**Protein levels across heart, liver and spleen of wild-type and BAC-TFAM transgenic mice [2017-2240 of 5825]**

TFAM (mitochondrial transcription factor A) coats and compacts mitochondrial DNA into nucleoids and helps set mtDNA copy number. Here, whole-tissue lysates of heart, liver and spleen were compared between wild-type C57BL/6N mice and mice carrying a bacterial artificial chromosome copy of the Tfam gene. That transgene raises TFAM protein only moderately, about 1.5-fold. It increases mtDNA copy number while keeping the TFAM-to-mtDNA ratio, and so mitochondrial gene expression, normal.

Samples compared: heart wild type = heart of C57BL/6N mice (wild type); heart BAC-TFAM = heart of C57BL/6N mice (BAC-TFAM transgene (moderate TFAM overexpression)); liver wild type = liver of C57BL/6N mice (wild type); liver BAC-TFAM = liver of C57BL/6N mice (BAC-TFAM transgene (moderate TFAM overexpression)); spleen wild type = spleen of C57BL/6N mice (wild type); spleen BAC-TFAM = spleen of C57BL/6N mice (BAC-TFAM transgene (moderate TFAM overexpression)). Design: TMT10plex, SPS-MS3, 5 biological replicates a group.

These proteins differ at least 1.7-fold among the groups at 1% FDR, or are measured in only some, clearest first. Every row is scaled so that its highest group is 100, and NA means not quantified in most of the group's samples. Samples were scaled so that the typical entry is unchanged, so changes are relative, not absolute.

| symbol | protein name | heart wild type | heart BAC-TFAM | liver wild type | liver BAC-TFAM | spleen wild type | spleen BAC-TFAM |
| --- | --- | --- | --- | --- | --- | --- | --- |
| Aga | N(4)-(beta-N-acetylglucosaminyl)-L-asparaginase | 100 | 84 | 50 | 48 | 11 | 10 |
| Adam17 | Disintegrin and metalloproteinase domain-containing protein 17 | NA | NA | 10 | 10 | 100 | 100 |
| Pfas | Phosphoribosylformylglycinamidine synthase | 18 | 13 | 34 | 35 | 93 | 100 |
| Mrps26 | Small ribosomal subunit protein mS26 | 94 | 100 | 61 | 53 | 14 | 15 |
| Txndc12 | Thioredoxin domain-containing protein 12 | 96 | 100 | 36 | 38 | 17 | 16 |
| Aasdhppt | L-aminoadipate-semialdehyde dehydrogenase-phosphopantetheinyl transferase | 7 | 7 | 100 | 100 | NA | NA |
| Shfl | Shiftless antiviral inhibitor of ribosomal frameshifting protein homolog | 14 | 15 | 98 | 100 | 20 | 19 |
| Exosc5 | Exosome complex component RRP46 | 16 | 17 | 100 | 97 | 15 | 16 |
| Dld | Dihydrolipoyl dehydrogenase, mitochondrial | 100 | 94 | 49 | 51 | 13 | 14 |
| Nol7 | U3 small nucleolar RNA-associated protein NOL7 | 17 | 17 | 14 | 15 | 97 | 100 |
| Rilp | Rab-interacting lysosomal protein | 95 | 100 | 71 | 75 | 16 | 15 |
| Mrpl11 | Large ribosomal subunit protein uL11m | 86 | 100 | 51 | 46 | 14 | 14 |
| Mtfr1l | Mitochondrial fission regulator 1-like | 98 | 100 | 29 | 25 | 13 | 13 |
| Ehmt1 | Histone-lysine N-methyltransferase EHMT1 | NA | NA | 12 | 13 | 95 | 100 |
| Igfbp7 | Insulin-like growth factor-binding protein 7 | 84 | 88 | 11 | 8 | 100 | 92 |
| Dusp23 | Dual specificity protein phosphatase 23 | 92 | 100 | 70 | 75 | 14 | 14 |
| Endog | Endonuclease G, mitochondrial | 96 | 100 | 90 | 88 | 14 | 17 |
| Hk3 | Hexokinase-3 | 4 | 5 | 15 | 26 | 100 | 94 |
| Acsl5 | Long-chain-fatty-acid--CoA ligase 5 | NA | NA | 93 | 100 | 8 | 9 |
| Tars2 | Threonine--tRNA ligase, mitochondrial | 100 | 96 | 15 | 15 | 14 | 13 |
| Gsk3b | Glycogen synthase kinase-3 beta | 94 | 100 | 16 | 16 | 46 | 47 |
| Rps6ka3 | Ribosomal protein S6 kinase alpha-3 | 24 | 26 | 18 | 17 | 91 | 100 |
| Ubp1 | Upstream-binding protein 1 | 13 | 7 | 24 | 24 | 100 | 99 |
| Seh1l | Nucleoporin SEH1 | 16 | 17 | 18 | 21 | 88 | 100 |
| Lrrn4 | Leucine-rich repeat neuronal protein 4 | NA | NA | 10 | 11 | 92 | 100 |
| Top1 | DNA topoisomerase 1 | 20 | 21 | 64 | 67 | 98 | 100 |
| Dcakd | Dephospho-CoA kinase domain-containing protein | 85 | 100 | 78 | 86 | 15 | 14 |
| Adh5 | Alcohol dehydrogenase class-3 | 41 | 51 | 84 | 100 | 12 | 12 |
| Rps6kb1 | Ribosomal protein S6 kinase beta-1 | 13 | 9 | 41 | 38 | 90 | 100 |
| Bche | Cholinesterase | 4 | 4 | 100 | 84 | NA | NA |
| Ube2q2 | Ubiquitin-conjugating enzyme E2 Q2 | NA | NA | 7 | 8 | 97 | 100 |
| Ctsa | Lysosomal protective protein | 14 | 16 | 53 | 59 | 98 | 100 |
| Q8VE95 | UPF0598 protein C8orf82 homolog | 100 | 90 | 29 | 24 | 16 | 14 |
| Ly6c2/Ly6c1 | Lymphocyte antigen 6C2 | 100 | 67 | NA | NA | 7 | 6 |
| Gnptg | N-acetylglucosamine-1-phosphotransferase subunit gamma | 37 | 38 | 100 | 99 | 13 | 13 |
| Rab18 | Ras-related protein Rab-18 | 18 | 15 | 100 | 95 | 18 | 19 |
| Pde4b | Phosphodiesterase | 95 | 100 | NA | NA | 13 | 16 |
| Myo1e | Unconventional myosin-Ie | 15 | 13 | 72 | 65 | 89 | 100 |
| Zmynd11 | Zinc finger MYND domain-containing protein 11 | NA | NA | 8 | 10 | 78 | 100 |
| Larp1 | La-related protein 1 | 17 | 19 | 100 | 99 | 40 | 40 |
| F12 | Coagulation factor XII | 100 | 92 | 27 | 25 | 17 | 18 |
| Nme7 | Nucleoside diphosphate kinase homolog 7 | 10 | 10 | NA | NA | 100 | 94 |
| Rac2 | Ras-related C3 botulinum toxin substrate 2 | 17 | 13 | 21 | 24 | 100 | 100 |
| Hspa14 | Heat shock 70 kDa protein 14 | 13 | 11 | 43 | 43 | 95 | 100 |
| Ankle2 | Ankyrin repeat and LEM domain-containing protein 2 | 18 | 17 | 93 | 94 | 100 | 96 |
| Pitpnm1 | Membrane-associated phosphatidylinositol transfer protein 1 | NA | NA | 11 | 13 | 91 | 100 |
| Hcfc1 | Host cell factor 1 | 20 | 18 | 29 | 29 | 100 | 99 |
| Jmjd1c | Probable JmjC domain-containing histone demethylation protein 2C | NA | NA | 13 | 12 | 100 | 95 |
| Znf687 | Zinc finger protein 687 | 13 | 12 | 59 | 50 | 93 | 100 |
| Acot1 | Acyl-coenzyme A thioesterase 1 | 81 | 100 | 54 | 47 | 9 | 8 |
| Ndufb5 | NADH dehydrogenase [ubiquinone] 1 beta subcomplex subunit 5, mitochondrial | 97 | 100 | 49 | 43 | 13 | 16 |
| Arnt | Aryl hydrocarbon receptor nuclear translocator | 10 | 16 | 29 | 29 | 91 | 100 |
| Smarcal1 | SWI/SNF-related matrix-associated actin-dependent regulator of chromatin subfamily A-like protein 1 | 10 | 14 | 14 | 16 | 100 | 86 |
| Lgals8 | Galectin-8 | 35 | 42 | 98 | 100 | 12 | 13 |
| Prdx5 | Peroxiredoxin-5, mitochondrial | 76 | 73 | 100 | 69 | 13 | 14 |
| Hmgcl | Hydroxymethylglutaryl-CoA lyase, mitochondrial | 72 | 83 | 100 | 100 | 12 | 12 |
| Serpina3m | Serine protease inhibitor A3M | 15 | 11 | 100 | 99 | NA | NA |
| Ankrd12 | Ankyrin repeat domain 12 | 8 | 6 | 100 | 80 | 26 | 25 |
| Dars2 | Aspartate--tRNA ligase, mitochondrial | 85 | 100 | NA | NA | 10 | 9 |
| Sike1 | Suppressor of IKBKE 1 | 46 | 41 | 15 | 16 | 100 | 100 |
| Rrp12 | RRP12-like protein | 85 | 100 | 6 | 6 | 36 | 36 |
| Acsf2 | Medium-chain acyl-CoA ligase ACSF2, mitochondrial | 13 | 14 | 100 | 98 | 13 | 15 |
| Mpeg1 | Macrophage-expressed gene 1 protein | NA | NA | 12 | 12 | 100 | 87 |
| Setd3 | Actin-histidine N-methyltransferase | 95 | 100 | 82 | 85 | 22 | 20 |
| Mrpl3 | Large ribosomal subunit protein uL3m | 91 | 94 | 100 | 88 | 17 | 17 |
| Lrch1 | Leucine-rich repeat and calponin homology domain-containing protein 1 | 25 | 25 | 13 | 14 | 89 | 100 |
| Scaf8 | SR-related and CTD-associated factor 8 | 17 | 17 | 42 | 41 | 97 | 100 |
| Tsc22d4 | TSC22 domain family protein 4 | 100 | 95 | 17 | 18 | 83 | 82 |
| Gstt2 | Glutathione S-transferase theta-2 | 3 | 6 | 59 | 100 | 4 | 4 |
| Hectd4 | HECT domain E3 ubiquitin protein ligase 4 | 95 | 100 | 12 | 17 | 83 | 70 |
| Scarb2 | Lysosome membrane protein 2 | 18 | 21 | 89 | 100 | 10 | 11 |
| Gnb4 | Guanine nucleotide-binding protein subunit beta-4 | NA | NA | 7 | 7 | 90 | 100 |
| Mnat1 | CDK-activating kinase assembly factor MAT1 | 10 | 11 | 25 | 25 | 99 | 100 |
| Grb10 | Growth factor receptor-bound protein 10 | 100 | 97 | NA | NA | 8 | 7 |
| Ctnnd1 | Catenin delta-1 | 50 | 52 | 100 | 95 | 21 | 22 |
| Arhgap10 | Rho GTPase-activating protein 10 | 91 | 100 | NA | NA | 11 | 12 |
| Mrps9 | Small ribosomal subunit protein uS9m | 96 | 100 | 47 | 46 | 18 | 18 |
| Fsaf1 | 40S small subunit processome assembly factor 1 | NA | NA | 7 | 7 | 100 | 85 |
| Wdr36 | WD repeat domain 36 | 69 | 62 | 15 | 11 | 100 | 99 |
| Ebna1bp2 | Probable rRNA-processing protein EBP2 | 17 | 18 | 58 | 59 | 84 | 100 |
| Niban1 | Protein Niban 1 | 16 | 19 | 11 | 14 | 89 | 100 |
| Copz1 | Coatomer subunit zeta-1 | 10 | 13 | 100 | 73 | 42 | 43 |
| Acaa1a | 3-ketoacyl-CoA thiolase A, peroxisomal | 34 | 32 | 100 | 94 | 14 | 14 |
| Mettl16 | RNA N(6)-adenosine-methyltransferase METTL16 | 17 | 17 | 9 | 8 | 97 | 100 |
| Erap1 | Endoplasmic reticulum aminopeptidase 1 | 9 | 10 | 84 | 100 | 34 | 31 |
| Clic1 | Chloride intracellular channel protein 1 | 36 | 36 | 14 | 17 | 100 | 89 |
| Camp | Cathelicidin antimicrobial peptide | 3 | 2 | 2 | 2 | 100 | 51 |
| Xpnpep3 | Xaa-Pro aminopeptidase 3 | 35 | 36 | 94 | 100 | 14 | 17 |
| Fem1aa/Fem1al | Protein fem-1 homolog A-A | 100 | 85 | NA | NA | 8 | 10 |
| Utp14a | U3 small nucleolar RNA-associated protein 14 homolog A | 15 | 16 | 47 | 42 | 100 | 98 |
| Srpk1 | SRSF protein kinase 1 | 14 | 14 | 30 | 29 | 93 | 100 |
| Tecr | Very-long-chain enoyl-CoA reductase | 40 | 34 | 100 | 86 | 14 | 13 |
| Galt | Galactose-1-phosphate uridylyltransferase | 100 | 91 | 59 | 82 | 9 | 9 |
| Cstf2t | Cleavage stimulation factor subunit 2 tau variant | 19 | 19 | 15 | 15 | 98 | 100 |
| Ndufaf5 | Arginine-hydroxylase NDUFAF5, mitochondrial | 69 | 100 | 25 | 26 | 8 | 8 |
| Mfap1b/Mfap1a | Microfibrillar-associated protein 1B | 12 | 11 | 52 | 47 | 100 | 99 |
| Serpine2 | Glia-derived nexin | 13 | 14 | 12 | 13 | 100 | 99 |
| Aifm1 | Apoptosis-inducing factor 1, mitochondrial | 90 | 100 | 40 | 38 | 16 | 16 |
| Pik3r4 | Phosphoinositide 3-kinase regulatory subunit 4 | 13 | 13 | 27 | 28 | 96 | 100 |
| Pds5a | Sister chromatid cohesion protein PDS5 homolog A | 19 | 19 | 23 | 23 | 94 | 100 |
| Aox1 | Aldehyde oxidase 1 | 9 | 10 | 100 | 86 | NA | NA |
| Lsm2 | U6 snRNA-associated Sm-like protein LSm2 | 12 | 15 | 26 | 33 | 100 | 85 |
| Rnf20 | E3 ubiquitin-protein ligase BRE1A | 16 | 17 | 42 | 40 | 100 | 98 |
| Rnf181 | E3 ubiquitin-protein ligase RNF181 | 12 | 11 | 100 | 80 | 27 | 26 |
| Oxsr1 | Serine/threonine-protein kinase OSR1 | 100 | 99 | 31 | 30 | 14 | 14 |
| Ubac1 | Ubiquitin-associated domain-containing protein 1 | 98 | 100 | 15 | 14 | 39 | 33 |
| Lyar | Cell growth-regulating nucleolar protein | 23 | 24 | 16 | 17 | 100 | 94 |
| Znf330 | Zinc finger protein 330 | 19 | 16 | 100 | 82 | 92 | 87 |
| Txnrd2 | Thioredoxin reductase 2, mitochondrial | 81 | 100 | 43 | 52 | 15 | 14 |
| Ring1 | E3 ubiquitin-protein ligase RING1 | 7 | 8 | 48 | 45 | 100 | 91 |
| Ces1c | Carboxylesterase 1C | 100 | 100 | 29 | 35 | 6 | 6 |
| Mtpap | Poly(A) RNA polymerase, mitochondrial | 89 | 100 | 16 | 18 | 16 | 17 |
| Igkv5-39 | Immunoglobulin kappa variable 5-39 | 35 | 30 | 100 | 69 | 7 | 6 |
| Tut1 | Speckle targeted PIP5K1A-regulated poly(A) polymerase | NA | NA | 14 | 12 | 96 | 100 |
| Trim47 | E3 ubiquitin-protein ligase TRIM47 | 21 | 20 | 25 | 31 | 96 | 100 |
| Ppp4r1 | Serine/threonine-protein phosphatase 4 regulatory subunit 1 | 20 | 20 | 100 | 94 | 77 | 73 |
| Pex5 | Peroxisomal targeting signal 1 receptor | 17 | 16 | 80 | 100 | 13 | 14 |
| Phb2 | Prohibitin-2 | 86 | 100 | 26 | 23 | 18 | 18 |
| F11 | Coagulation factor XI | 23 | 32 | 100 | 99 | 9 | 7 |
| Itpr1 | Inositol 1,4,5-trisphosphate-gated calcium channel ITPR1 | 16 | 18 | 51 | 52 | 100 | 93 |
| Mon2 | Protein MON2 homolog | 5 | 7 | 100 | 98 | NA | NA |
| Fars2 | Phenylalanine--tRNA ligase, mitochondrial | 70 | 100 | 21 | 23 | 10 | 10 |
| Ighmbp2 | DNA-binding protein SMUBP-2 | 18 | 14 | 14 | 10 | 87 | 100 |
| Gtpbp4 | GTP-binding protein 4 | 16 | 17 | 54 | 48 | 93 | 100 |
| Ppp1r12c | Protein phosphatase 1 regulatory subunit 12C | 96 | 100 | 19 | 19 | 40 | 42 |
| Fbxo6 | F-box only protein 6 | 15 | 17 | 100 | 92 | 14 | 17 |
| Fam136a | Protein FAM136A | 100 | 96 | 64 | 62 | 14 | 13 |
| Abi2 | Abl interactor 2 | 12 | 12 | 100 | 90 | 85 | 90 |
| Mgam | Sucrase-isomaltase, intestinal | NA | NA | 93 | 100 | 10 | 9 |
| Lcp2 | Lymphocyte cytosolic protein 2 | NA | NA | 11 | 12 | 99 | 100 |
| Haus1 | HAUS augmin-like complex subunit 1 | NA | NA | 8 | 8 | 100 | 83 |
| Rp2 | Protein XRP2 | 15 | 14 | 20 | 27 | 88 | 100 |
| Mybbp1a | Myb-binding protein 1A | 17 | 18 | 58 | 58 | 97 | 100 |
| Psmb9 | Proteasome subunit beta type-9 | 10 | 12 | 26 | 29 | 87 | 100 |
| Lzic | Protein LZIC | 97 | 100 | 18 | 18 | 13 | 17 |
| Rnaseh2c | Ribonuclease H2 subunit C | 9 | 10 | 30 | 30 | 100 | 96 |
| Lhpp | Phospholysine phosphohistidine inorganic pyrophosphate phosphatase | 35 | 33 | 87 | 100 | 12 | 13 |
| Txndc9 | Thioredoxin domain-containing protein 9 | 8 | 8 | 67 | 60 | 100 | 90 |
| Acap2 | Arf-GAP with coiled-coil, ANK repeat and PH domain-containing protein 2 | 15 | 15 | 24 | 32 | 100 | 95 |
| Akr1b7 | Aldo-keto reductase family 1 member B7 | 46 | 51 | 13 | 12 | 89 | 100 |
| Ddx20 | Probable ATP-dependent RNA helicase DDX20 | 25 | 23 | 12 | 12 | 94 | 100 |
| Eno1 | Alpha-enolase | 100 | 96 | 88 | 96 | 25 | 24 |
| Pnkp | Bifunctional polynucleotide phosphatase/kinase | 25 | 27 | 19 | 20 | 98 | 100 |
| Sh3bgrl3 | SH3 domain-binding glutamic acid-rich-like protein 3 | 6 | 4 | 4 | 4 | 100 | 85 |
| Gtf3c2 | General transcription factor 3C polypeptide 2 | 14 | 15 | 40 | 39 | 100 | 97 |
| Klkb1 | Plasma kallikrein | 79 | 100 | 84 | 94 | 14 | 14 |
| Ampd2 | AMP deaminase 2 | 14 | 14 | 100 | 89 | 86 | 78 |
| Mrps12 | Small ribosomal subunit protein uS12m | 100 | 94 | 40 | 37 | 11 | 11 |
| Coa7 | Cytochrome c oxidase assembly factor 7 | 91 | 100 | 69 | 61 | 10 | 10 |
| Sdsl | Serine dehydratase-like | 65 | 68 | 91 | 100 | 13 | 14 |
| Cdc23 | Cell division cycle protein 23 homolog | 9 | 9 | 97 | 100 | 17 | 17 |
| Rnf31 | E3 ubiquitin-protein ligase RNF31 | 15 | 17 | 29 | 26 | 100 | 95 |
| Arl14ep | ARL14 effector protein | 20 | 15 | 86 | 83 | 90 | 100 |
| Sap30 | Histone deacetylase complex subunit SAP30 | NA | NA | 8 | 9 | 97 | 100 |
| Arhgef7 | Rho guanine nucleotide exchange factor 7 | 48 | 50 | 17 | 19 | 96 | 100 |
| Mrpl16 | Large ribosomal subunit protein uL16m | 99 | 100 | 31 | 35 | 11 | 12 |
| Utp11 | Probable U3 small nucleolar RNA-associated protein 11 | 14 | 13 | 37 | 37 | 97 | 100 |
| Tom1l1 | TOM1-like protein 1 | 95 | 100 | 43 | 42 | 13 | 13 |
| Gng12 | Guanine nucleotide-binding protein G(I)/G(S)/G(O) subunit gamma-12 | 15 | 9 | 73 | 70 | 100 | 91 |
| Stag2 | Cohesin subunit SA-2 | NA | NA | 14 | 13 | 94 | 100 |
| Hsd17b10 | 3-hydroxyacyl-CoA dehydrogenase type-2 | 81 | 100 | 56 | 60 | 11 | 11 |
| Pros1 | Vitamin K-dependent protein S | NA | NA | 8 | 9 | 98 | 100 |
| Ndufa2 | NADH dehydrogenase [ubiquinone] 1 alpha subcomplex subunit 2 | 100 | 75 | 21 | 15 | 9 | 8 |
| Wdr37 | WD repeat-containing protein 37 | 99 | 100 | 21 | 20 | 64 | 67 |
| Mrps34 | Small ribosomal subunit protein mS34 | 74 | 100 | 55 | 49 | 14 | 15 |
| Bub3 | Mitotic checkpoint protein BUB3 | NA | NA | 11 | 11 | 100 | 92 |
| Apool | MICOS complex subunit Mic27 | 80 | 100 | 27 | 23 | 14 | 15 |
| Cox6a1 | Cytochrome c oxidase subunit 6A1, mitochondrial | 24 | 22 | 15 | 12 | 100 | 89 |
| Jmjd6 | Bifunctional arginine demethylase and lysyl-hydroxylase JMJD6 | 20 | 22 | 96 | 100 | 15 | 12 |
| Matn2 | Matrilin-2 | 100 | 93 | NA | NA | 16 | 13 |
| Setd1b | Histone-lysine N-methyltransferase SETD1B | NA | NA | 11 | 10 | 95 | 100 |
| Csk | Tyrosine-protein kinase CSK | 15 | 16 | 25 | 26 | 90 | 100 |
| Mrpl21 | Large ribosomal subunit protein bL21m | 100 | 93 | 22 | 19 | 19 | 20 |
| Mlx | Max-like protein X | NA | NA | 94 | 100 | 8 | 6 |
| Snrpd3 | Small nuclear ribonucleoprotein Sm D3 | 100 | 89 | 47 | 45 | 11 | 11 |
| Lmna | Prelamin-A/C | 100 | 97 | 36 | 41 | 19 | 18 |
| Nfxl1 | Nuclear transcription factor, X-box binding-like 1 | NA | NA | 100 | 93 | 14 | 11 |
| Eif4ebp2 | Eukaryotic translation initiation factor 4E-binding protein 2 | 7 | 7 | NA | NA | 100 | 100 |
| Gbp2 | Guanylate-binding protein 2 | 10 | 12 | 17 | 21 | 98 | 100 |
| Fhl1 | Four and a half LIM domains protein 1 | 100 | 96 | 14 | 15 | 47 | 54 |
| Mrpl17 | Large ribosomal subunit protein bL17m | 91 | 100 | 35 | 32 | 13 | 12 |
| Lyrm7 | Complex III assembly factor LYRM7 | 100 | 80 | 8 | 7 | NA | NA |
| Cryzl1 | Quinone oxidoreductase-like protein 1 | NA | NA | 10 | 10 | 100 | 91 |
| Slc3a2 | Amino acid transporter heavy chain SLC3A2 | 11 | 8 | 23 | 26 | 100 | 94 |
| Srsf7 | Serine/arginine-rich splicing factor 7 | 18 | 21 | 89 | 83 | 94 | 100 |
| Ceacam1 | Cell adhesion molecule CEACAM1 | 12 | 11 | 100 | 95 | 32 | 36 |
| Pkn1 | Serine/threonine-protein kinase N1 | 51 | 55 | 20 | 19 | 88 | 100 |
| Map4 | Microtubule-associated protein | 97 | 100 | 18 | 16 | 20 | 20 |
| Puf60 | Poly(U)-binding-splicing factor PUF60 | 23 | 23 | 100 | 99 | 92 | 88 |
| Cog4 | Conserved oligomeric Golgi complex subunit 4 | 16 | 13 | 72 | 76 | 95 | 100 |
| Col6a3 | Collagen alpha-3(VI) chain | 100 | 100 | 15 | 17 | 24 | 25 |
| Nup50 | Nuclear pore complex protein Nup50 | 15 | 16 | 55 | 52 | 100 | 97 |
| Gucy1b1 | Guanylate cyclase soluble subunit beta-1 | 100 | 97 | 10 | 14 | 92 | 88 |
| Ccdc127 | Coiled-coil domain-containing protein 127 | 89 | 100 | 10 | 12 | 31 | 33 |
| Clip2 | CAP-Gly domain-containing linker protein 2 | 30 | 31 | 18 | 17 | 100 | 99 |
| Ppl | Periplakin | 53 | 47 | 97 | 100 | 13 | 14 |
| Phf20l1 | PHD finger protein 20-like protein 1 | 15 | 15 | 14 | 13 | 100 | 96 |
| Dnajc21 | DnaJ homolog subfamily C member 21 | NA | NA | 100 | 97 | 16 | 14 |
| Emc10 | ER membrane protein complex subunit 10 | 51 | 48 | 94 | 100 | 15 | 15 |
| Alkbh5 | RNA demethylase ALKBH5 | 11 | 13 | 99 | 100 | 37 | 37 |
| Cyth2 | Cytohesin-2 | 100 | 100 | 18 | 21 | 45 | 51 |
| Cebpa | CCAAT/enhancer-binding protein alpha | NA | NA | 100 | 90 | 8 | 8 |
| Farp2 | FERM, ARHGEF and pleckstrin domain-containing protein 2 | 11 | 12 | 100 | 93 | NA | NA |
| Cog3 | Conserved oligomeric Golgi complex subunit 3 | 17 | 19 | 100 | 100 | 99 | 94 |
| Sntb1 | Beta-1-syntrophin | 25 | 27 | 100 | 99 | 20 | 21 |
| Q9D7E4 | UPF0449 protein C19orf25 homolog | 12 | 11 | 50 | 43 | 100 | 86 |
| Ctcf | Transcriptional repressor CTCF | 65 | 63 | 16 | 18 | 88 | 100 |
| Dhx38 | Pre-mRNA-splicing factor ATP-dependent RNA helicase PRP16 | 20 | 21 | 55 | 57 | 91 | 100 |
| Gpi | Glucose-6-phosphate isomerase | 100 | 98 | 25 | 23 | 33 | 33 |
| Pdcl | Phosducin-like protein | 90 | 100 | 47 | 47 | 15 | 16 |
| Cpne1 | Copine-1 | 73 | 69 | 17 | 16 | 100 | 83 |
| Nxf1 | Nuclear RNA export factor 1 | 20 | 21 | 27 | 27 | 88 | 100 |
| Nasp | Nuclear autoantigenic sperm protein | 18 | 19 | 32 | 33 | 100 | 86 |
| Kif1b | Kinesin-like protein KIF1B | 61 | 73 | 90 | 100 | 12 | 14 |
| Terf2 | Telomeric repeat-binding factor 2 | NA | NA | 12 | 16 | 96 | 100 |
| Efr3a | Protein EFR3 homolog A | 8 | 3 | NA | NA | 96 | 100 |
| Tfe3/Tfec/Mitf | Transcription factor E3 | NA | NA | 9 | 9 | 100 | 89 |
| Map4k4 | Mitogen-activated protein kinase kinase kinase kinase 4 | 61 | 55 | 10 | 11 | 90 | 100 |
| Samd9l | Sterile alpha motif domain-containing protein 9-like | 50 | 50 | 9 | 10 | 94 | 100 |
| H3c2 | Histone H3.2 | 28 | 22 | 8 | 8 | 100 | 94 |
| Sntb2 | Beta-2-syntrophin | 68 | 65 | 21 | 23 | 100 | 99 |
| Rpl31 | Large ribosomal subunit protein eL31 | 14 | 15 | 100 | 79 | 24 | 23 |
| Jpt1 | Jupiter microtubule associated homolog 1 | 100 | 96 | 13 | 12 | 66 | 58 |
| Cenpc | Centromere protein C | 4 | 3 | NA | NA | 100 | 95 |